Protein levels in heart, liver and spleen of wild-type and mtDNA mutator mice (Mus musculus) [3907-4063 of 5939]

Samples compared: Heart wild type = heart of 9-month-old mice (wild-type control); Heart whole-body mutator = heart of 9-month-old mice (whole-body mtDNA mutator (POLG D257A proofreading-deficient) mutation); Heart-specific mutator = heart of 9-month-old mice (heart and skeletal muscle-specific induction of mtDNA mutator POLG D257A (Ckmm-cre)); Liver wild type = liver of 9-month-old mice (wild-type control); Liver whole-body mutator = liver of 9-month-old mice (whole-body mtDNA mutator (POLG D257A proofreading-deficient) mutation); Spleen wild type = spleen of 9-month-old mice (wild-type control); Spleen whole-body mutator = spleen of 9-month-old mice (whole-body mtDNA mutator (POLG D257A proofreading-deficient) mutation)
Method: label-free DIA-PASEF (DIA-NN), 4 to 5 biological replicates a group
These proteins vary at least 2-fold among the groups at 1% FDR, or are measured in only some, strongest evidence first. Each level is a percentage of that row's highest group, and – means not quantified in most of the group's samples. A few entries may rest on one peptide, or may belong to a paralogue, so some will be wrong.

| symbol | protein | Heart wild type | Heart whole-body mutator | Heart-specific mutator | Liver wild type | Liver whole-body mutator | Spleen wild type | Spleen whole-body mutator |
| --- | --- | --- | --- | --- | --- | --- | --- | --- |
| Eef1akmt1 | EEF1A lysine methyltransferase 1 | 100 | 74 | 79 | 45 | 41 | 62 | 45 |
| Rps19 | Small ribosomal subunit protein eS19 | 31 | 38 | 34 | 100 | 83 | 71 | 85 |
| Igkc | Immunoglobulin kappa constant | 62 | 32 | 56 | 33 | 20 | 100 | 27 |
| Clptm1 | Putative lipid scramblase CLPTM1 | 79 | 83 | 81 | 100 | 92 | 40 | 55 |
| Pofut2 | GDP-fucose protein O-fucosyltransferase 2 | 100 | 97 | 90 | 45 | 48 | 66 | 63 |
| Akap7 | A-kinase anchor protein 7 isoform gamma | 100 | 94 | 98 | 40 | 38 | 39 | 39 |
| Appl1 | DCC-interacting protein 13-alpha | 100 | 96 | 97 | 50 | 49 | 76 | 59 |
| Arl2 | ADP-ribosylation factor-like protein 2 | 74 | 71 | 68 | 41 | 45 | 70 | 100 |
| Rbm12 | RNA-binding protein 12 | 44 | 45 | 45 | 51 | 55 | 100 | 98 |
| Utp18 | U3 small nucleolar RNA-associated protein 18 homolog | 18 | – | 28 | 37 | 31 | 75 | 100 |
| Apoa4 | Apolipoprotein A-IV | 60 | 100 | 54 | 26 | 37 | 21 | 25 |
| Psmg3 | Proteasome assembly chaperone 3 | 25 | 20 | 22 | 56 | 67 | 80 | 100 |
| Ltbp1 | Latent-transforming growth factor beta-binding protein 1 | 84 | 79 | 70 | 40 | 28 | 92 | 100 |
| Gnb4 | Guanine nucleotide-binding protein subunit beta-4 | 67 | 73 | 65 | 33 | 36 | 100 | 69 |
| Rilpl1 | RILP-like protein 1 | 100 | 95 | 75 | 25 | 29 | 33 | 36 |
| Gga3 | ADP-ribosylation factor-binding protein GGA3 | 100 | 63 | 91 | 35 | 28 | 51 | 56 |
| Evi5 | Ecotropic viral integration site 5 protein | – | – | 39 | 100 | 88 | 29 | 45 |
| Rpl8 | Large ribosomal subunit protein uL2 | 49 | 45 | 52 | 100 | 95 | 72 | 94 |
| Pelp1 | Proline-, glutamic acid- and leucine-rich protein 1 | 29 | 39 | 48 | 62 | 55 | 98 | 100 |
| Pik3r1 | Phosphatidylinositol 3-kinase regulatory subunit alpha | 47 | 41 | 44 | 55 | 50 | 100 | 100 |
| Ifi30 | Gamma-interferon-inducible lysosomal thiol reductase | – | – | – | 18 | 24 | 100 | 52 |
| Suz12 | Polycomb protein Suz12 | – | – | – | 26 | 27 | 72 | 100 |
| Elovl1 | Very long chain fatty acid elongase 1 | – | 33 | 27 | 86 | 74 | 41 | 100 |
| Isg20 | Interferon-stimulated gene 20 kDa protein | 23 | 19 | 10 | 8 | 10 | 75 | 100 |
| Drap1 | Dr1-associated corepressor | 34 | 34 | 31 | 33 | 30 | 100 | 74 |
| Mettl15 | 12S rRNA N(4)-cytidine methyltransferase METTL15 | 100 | 98 | 91 | 46 | 72 | 23 | 57 |
| Snx24 | Sorting nexin-24 | 50 | 56 | 48 | 100 | 96 | 33 | 33 |
| Eif2ak2 | Interferon-induced, double-stranded RNA-activated protein kinase | 51 | 40 | 42 | 77 | 84 | 59 | 100 |
| Psma6 | Proteasome subunit alpha type-6 | 47 | 49 | 51 | 100 | 99 | 54 | 68 |
| Card19 | Caspase recruitment domain-containing protein 19 | 87 | 100 | 81 | 45 | 57 | 38 | 42 |
| Rps19bp1 | Active regulator of SIRT1 | – | – | – | 45 | 35 | 87 | 100 |
| Sde2 | Splicing regulator SDE2 | 96 | 74 | 100 | 34 | 31 | 54 | 59 |
| Apof | Apolipoprotein F | 48 | 49 | 52 | 100 | 84 | 30 | 25 |
| Gna11 | Guanine nucleotide-binding protein subunit alpha-11 | 94 | 100 | 88 | 81 | 76 | 53 | 45 |
| Hbbt1 | Beta-globin | 85 | 69 | 100 | 51 | 35 | 93 | 52 |
| Stub1 | E3 ubiquitin-protein ligase CHIP | 88 | 100 | 91 | 56 | 62 | 44 | 56 |
| Rsu1 | Ras suppressor protein 1 | 59 | 82 | 64 | 40 | 44 | 67 | 100 |
| Smc2 | Structural maintenance of chromosomes protein 2 | 42 | 37 | 47 | 10 | 12 | 47 | 100 |
| Cpsf3 | Cleavage and polyadenylation specificity factor subunit 3 | 37 | 43 | 57 | 64 | 63 | 100 | 98 |
| Stat5a | Signal transducer and activator of transcription 5A | 45 | 46 | 47 | 44 | 36 | 67 | 100 |
| Ints1 | Integrator complex subunit 1 | 51 | 39 | 38 | 62 | 66 | 87 | 100 |
| Cox16 | Cytochrome c oxidase assembly protein COX16 homolog, mitochondrial | 73 | 100 | 77 | 60 | 75 | 32 | 37 |
| Marcksl1 | MARCKS-related protein | 18 | 22 | 39 | 26 | 31 | 100 | 45 |
| Amy2a5 | Pancreatic alpha-amylase 2a5 | – | – | 54 | 100 | 55 | 13 | 12 |
| Adnp | Activity-dependent neuroprotector homeobox protein | 44 | 49 | 45 | 56 | 53 | 95 | 100 |
| Rhbdd2 | Rhomboid domain-containing protein 2 | 100 | 74 | 74 | 98 | 93 | 30 | 35 |
| Asap1 | Arf-GAP with SH3 domain, ANK repeat and PH domain-containing protein 1 | 43 | 47 | 46 | 48 | 48 | 95 | 100 |
| Gltpd2 | Glycolipid transfer protein domain-containing protein 2 | – | – | 30 | 100 | 84 | – | – |
| Hnrnph3 | Heterogeneous nuclear ribonucleoprotein H3 | 75 | 67 | 81 | 46 | 40 | 100 | 71 |
| Dazap1 | DAZ-associated protein 1 | 49 | 50 | 52 | 97 | 100 | 99 | 92 |
| Ecscr | Endothelial cell-specific chemotaxis regulator | 68 | 100 | 55 | 29 | 39 | 33 | 28 |
| Rae1 | mRNA export factor | 38 | 44 | 43 | 54 | 60 | 80 | 100 |
| Arhgap35 | Rho GTPase-activating protein 35 | 62 | 71 | 77 | 100 | 87 | 43 | 44 |
| Grcc10 | Protein C10 | 74 | 100 | 72 | 35 | 33 | 62 | 42 |
| Eif2s3x | Eukaryotic translation initiation factor 2 subunit 3, X-linked | 49 | 50 | 51 | 95 | 93 | 64 | 100 |
| Aldh1a2 | Retinal dehydrogenase 2 | 98 | 100 | 93 | – | – | 33 | 32 |
| Ptgis | Prostacyclin synthase | 70 | 100 | 70 | 40 | 42 | 90 | 52 |
| Nup107 | Nuclear pore complex protein Nup107 | 44 | 55 | 48 | 61 | 64 | 86 | 100 |
| Dgkz | Diacylglycerol kinase zeta | 72 | 70 | 66 | 42 | 52 | 87 | 100 |
| Cwc27 | Spliceosome-associated protein CWC27 homolog | 44 | 43 | 45 | 50 | 49 | 93 | 100 |
| Ngrn | Neugrin | 97 | 93 | 100 | 54 | 62 | 36 | 52 |
| Fam98a | Protein FAM98A | 80 | 71 | 75 | 100 | 78 | 36 | 56 |
| Vcpip1 | Deubiquitinating protein VCPIP1 | 49 | 45 | 48 | 87 | 81 | 96 | 100 |
| Hdac6 | Protein deacetylase HDAC6 | 85 | 100 | 83 | 99 | 92 | 43 | 62 |
| Xab2 | Pre-mRNA-splicing factor SYF1 | 37 | 39 | 47 | 61 | 62 | 91 | 100 |
| Eps8 | Epidermal growth factor receptor kinase substrate 8 | 71 | 100 | 68 | 46 | 42 | 91 | 97 |
| Polg | DNA polymerase subunit gamma-1 | 87 | 88 | 100 | 71 | 94 | 33 | 49 |
| Tbl1xr1 | F-box-like/WD repeat-containing protein TBL1XR1 | 40 | 40 | 43 | 52 | 58 | 100 | 81 |
| Lsm7 | U6 snRNA-associated Sm-like protein LSm7 | 37 | 38 | 38 | 35 | 35 | 100 | 63 |
| Gbp2 | Guanylate-binding protein 2 | 40 | 49 | 44 | 35 | 36 | 100 | 63 |
| Alg2 | Alpha-1,3/1,6-mannosyltransferase ALG2 | 36 | 46 | 39 | 100 | 92 | 65 | 64 |
| Ifrd2 | Interferon-related developmental regulator 2 | – | 21 | 19 | 48 | 48 | 42 | 100 |
| Sntb2 | Beta-2-syntrophin | 73 | 91 | 74 | 46 | 56 | 100 | 85 |
| Ephb4 | Ephrin type-B receptor 4 | 100 | 82 | 96 | 41 | 47 | 34 | 37 |
| Eif4ebp1 | Eukaryotic translation initiation factor 4E-binding protein 1 | 85 | 100 | 71 | 31 | 29 | 29 | 58 |
| Tmem129 | E3 ubiquitin-protein ligase TM129 | 75 | 58 | 60 | 100 | 86 | 30 | 41 |
| Gapdhs | Glyceraldehyde-3-phosphate dehydrogenase, testis-specific | 91 | 100 | 72 | 32 | – | – | – |
| Nbeal2 | Neurobeachin-like protein 2 | 23 | 39 | 35 | 42 | 34 | 80 | 100 |
| Itpr2 | Inositol 1,4,5-trisphosphate-gated calcium channel ITPR2 | 56 | 45 | 32 | 100 | 85 | 50 | 43 |
| Araf | Serine/threonine-protein kinase A-Raf | 44 | 52 | 43 | 100 | 96 | 71 | 72 |
| Carnmt1 | Carnosine N-methyltransferase | 100 | 69 | 94 | 50 | 46 | 39 | 68 |
| Ppp6r1 | Serine/threonine-protein phosphatase 6 regulatory subunit 1 | 45 | 50 | 47 | 62 | 57 | 92 | 100 |
| Taf4 | TATA-box binding protein associated factor 4 | – | 19 | 41 | 49 | 45 | 100 | 72 |
| Tbl3 | Transducin beta-like protein 3 | 34 | 30 | 33 | 48 | 44 | 67 | 100 |
| Nt5dc2 | 5'-nucleotidase domain containing 2 | 65 | 100 | 58 | 42 | 52 | 38 | 77 |
| Cherp | Calcium homeostasis endoplasmic reticulum protein | 38 | 38 | 41 | 59 | 57 | 92 | 100 |
| Rps15 | Small ribosomal subunit protein uS19 | 48 | 42 | 49 | 93 | 100 | 68 | 79 |
| Rrp9 | U3 small nucleolar RNA-interacting protein 2 | 30 | 40 | 38 | 44 | 47 | 85 | 100 |
| Slc9a6 | Sodium/hydrogen exchanger 6 | 100 | 77 | 83 | 84 | 69 | 47 | 43 |
| Macroh2a2 | Core histone macro-H2A.2 | 100 | 81 | 90 | 50 | 66 | 51 | 34 |
| Gopc | Golgi-associated PDZ and coiled-coil motif-containing protein | 41 | 50 | 44 | 100 | 77 | 52 | 48 |
| Emg1 | Ribosomal RNA small subunit methyltransferase NEP1 | – | 28 | – | 51 | 59 | 84 | 100 |
| Meak7 | MTOR-associated protein MEAK7 | 85 | 100 | 79 | 90 | 84 | 36 | 49 |
| Rps6ka5 | Ribosomal protein S6 kinase alpha-5 | 53 | 46 | 54 | 28 | 31 | 100 | 58 |
| Rgl3 | Ral guanine nucleotide dissociation stimulator-like 3 | 65 | 56 | 72 | 100 | 95 | 39 | 43 |
| Prpf40a | Pre-mRNA-processing factor 40 homolog A | 37 | 35 | 41 | 65 | 69 | 92 | 100 |
| Anxa6 | Annexin A6 | 100 | 78 | 88 | 74 | 77 | 70 | 38 |
| Albfm1 | Albumin superfamily member 1 | 87 | 100 | 100 | 45 | 36 | 26 | – |
| Psmd12 | 26S proteasome non-ATPase regulatory subunit 12 | 56 | 55 | 52 | 100 | 89 | 47 | 62 |
| Tial1 | Nucleolysin TIAR | 50 | 53 | 48 | 67 | 64 | 99 | 100 |
| Mief1 | Mitochondrial dynamics protein MID51 | 76 | 100 | 81 | 54 | 49 | 40 | 34 |
| Trnt1 | CCA tRNA nucleotidyltransferase 1, mitochondrial | 52 | 73 | 58 | 48 | 56 | 100 | 82 |
| Nt5e | 5'-nucleotidase | 33 | 52 | 48 | 47 | 100 | 86 | 52 |
| Mtss1 | Protein MTSS 1 | 28 | 34 | 34 | 100 | 92 | 68 | 55 |
| Top1 | DNA topoisomerase 1 | 33 | 33 | 34 | 56 | 56 | 91 | 100 |
| Or10a3 | Olfactory receptor | 39 | 40 | 30 | 92 | 95 | 80 | 100 |
| Psmc6 | 26S proteasome regulatory subunit 10B | 67 | 67 | 69 | 100 | 93 | 47 | 66 |
| Srprb | Signal recognition particle receptor subunit beta | 52 | 45 | 51 | 100 | 92 | 49 | 45 |
| Rab44 | Ras-related protein Rab-44 | – | – | – | – | 17 | 46 | 100 |
| Coq10b | Coenzyme Q-binding protein COQ10 homolog B, mitochondrial | 85 | 62 | 100 | 36 | 39 | – | – |
| Gpr180 | Integral membrane protein GPR180 | – | – | – | 100 | 90 | 23 | – |
| Wiz | Protein Wiz | 46 | 36 | 43 | 31 | 33 | 76 | 100 |
| Cnn3 | Calponin-3 | 44 | 56 | 42 | 98 | 98 | 100 | 52 |
| Hba-a1 | Alpha globin 1 | 81 | 58 | 100 | 52 | 32 | 90 | 56 |
| Fuca1 | Tissue alpha-L-fucosidase | – | 32 | 46 | 67 | 56 | 100 | 85 |
| Mfap1a/Mfap1b | Microfibrillar-associated protein 1A | 29 | 38 | 45 | 41 | 46 | 100 | 92 |
| Tnc | Tenascin | – | 80 | 100 | 34 | 24 | 23 | 19 |
| Sash1 | SAM and SH3 domain-containing protein 1 | 37 | 35 | 41 | 40 | 37 | 80 | 100 |
| Gtpbp1 | GTP-binding protein 1 | 53 | 52 | 53 | 43 | 42 | 85 | 100 |
| Znf512 | Zinc finger protein 512 | 81 | 71 | 64 | 38 | 45 | 100 | 60 |
| Rgl2 | Ral guanine nucleotide dissociation stimulator-like 2 | 91 | 100 | 97 | 55 | 41 | 33 | 39 |
| Jmy | Junction-mediating and -regulatory protein | 93 | 97 | 100 | 43 | 36 | 73 | 90 |
| Golim4 | Golgi integral membrane protein 4 | 31 | 39 | 32 | 100 | 92 | 41 | 74 |
| Cct7 | T-complex protein 1 subunit eta | 54 | 49 | 51 | 97 | 80 | 74 | 100 |
| Cbx6 | Chromobox protein homolog 6 | – | – | – | – | 25 | 100 | 73 |
| Rpp30 | Ribonuclease P protein subunit p30 | 40 | 38 | 39 | 57 | 62 | 100 | 96 |
| Atp6v0d1 | V-type proton ATPase subunit d 1 | 38 | 54 | 35 | 90 | 100 | 61 | 58 |
| Pik3c2a | Phosphatidylinositol 4-phosphate 3-kinase C2 domain-containing subunit alpha | 35 | 49 | 39 | 95 | 100 | 53 | 45 |
| Cul4a | Cullin-4A | 79 | 68 | 75 | 100 | 87 | 45 | 67 |
| Wdr18 | WD repeat-containing protein 18 | 54 | 46 | 45 | 75 | 76 | 100 | 95 |
| Snap29 | Synaptosomal-associated protein 29 | 37 | 31 | 27 | 40 | 42 | 100 | 66 |
| Thoc2 | THO complex subunit 2 | 46 | 54 | 49 | 68 | 67 | 89 | 100 |
| Iws1 | Protein IWS1 homolog | 41 | 47 | 51 | 44 | 43 | 100 | 95 |
| 4930542C12Rik | Uncharacterized protein | – | – | 28 | 100 | 93 | – | – |
| Srsf4 | Serine/arginine-rich splicing factor 4 | 39 | 45 | 50 | 76 | 72 | 100 | 81 |
| Azgp1 | Zinc-alpha-2-glycoprotein | 89 | 80 | 63 | 100 | 81 | 49 | 36 |
| Akr1b8 | Aldose reductase-related protein 2 | – | 32 | 47 | 57 | 81 | 100 | 97 |
| Lancl1 | Glutathione S-transferase LANCL1 | 96 | 88 | 100 | 70 | 70 | 60 | 44 |
| Zfp638 | Zinc finger protein 638 | 45 | 40 | 44 | 64 | 58 | 100 | 96 |
| Ppm1h | Protein phosphatase 1H | 32 | 40 | 39 | 24 | 47 | 91 | 100 |
| Wac | WW domain-containing adapter protein with coiled-coil | 34 | 29 | 40 | 55 | 54 | 100 | 99 |
| Eml3 | Echinoderm microtubule-associated protein-like 3 | 33 | 36 | 28 | 53 | 54 | 100 | 69 |
| Tex10 | Testis-expressed protein 10 | 38 | 38 | 53 | 70 | 66 | 81 | 100 |
| Slbp | Histone RNA hairpin-binding protein | – | – | – | – | 30 | 62 | 100 |
| Robo4 | Roundabout homolog 4 | 84 | 64 | 100 | – | 31 | 19 | – |
| Mmp8 | Neutrophil collagenase | – | – | – | – | 22 | 76 | 100 |
| Ilk | Scaffold protein ILK | 71 | 88 | 75 | 40 | 48 | 83 | 100 |
| Mup7 | Major urinary protein 7 | – | – | – | 100 | 21 | 4 | – |
| Smarcd1 | SWI/SNF-related matrix-associated actin-dependent regulator of chromatin subfamily D member 1 | 56 | 49 | 58 | 33 | 47 | 100 | 84 |
| Cops7a | COP9 signalosome complex subunit 7a | 100 | 90 | 84 | 89 | 88 | 46 | 53 |
| Rfc1 | Replication factor C subunit 1 | 21 | 43 | 32 | 43 | 41 | 77 | 100 |
| Nol7 | U3 small nucleolar RNA-associated protein NOL7 | – | – | – | 44 | 33 | 100 | 82 |
| Pja2 | E3 ubiquitin-protein ligase Praja-2 | 88 | 100 | 89 | 43 | 40 | 41 | 54 |
| Wdr82 | WD repeat-containing protein 82 | 46 | 53 | 38 | 52 | 53 | 100 | 80 |
| Hip1 | Huntingtin-interacting protein 1 | 61 | 69 | 63 | 42 | 63 | 87 | 100 |
| Pik3ap1 | Phosphoinositide 3-kinase adapter protein 1 | 17 | 15 | – | 80 | 100 | 95 | 43 |
| Spc24 | Kinetochore protein Spc24 | – | – | – | 27 | – | 37 | 100 |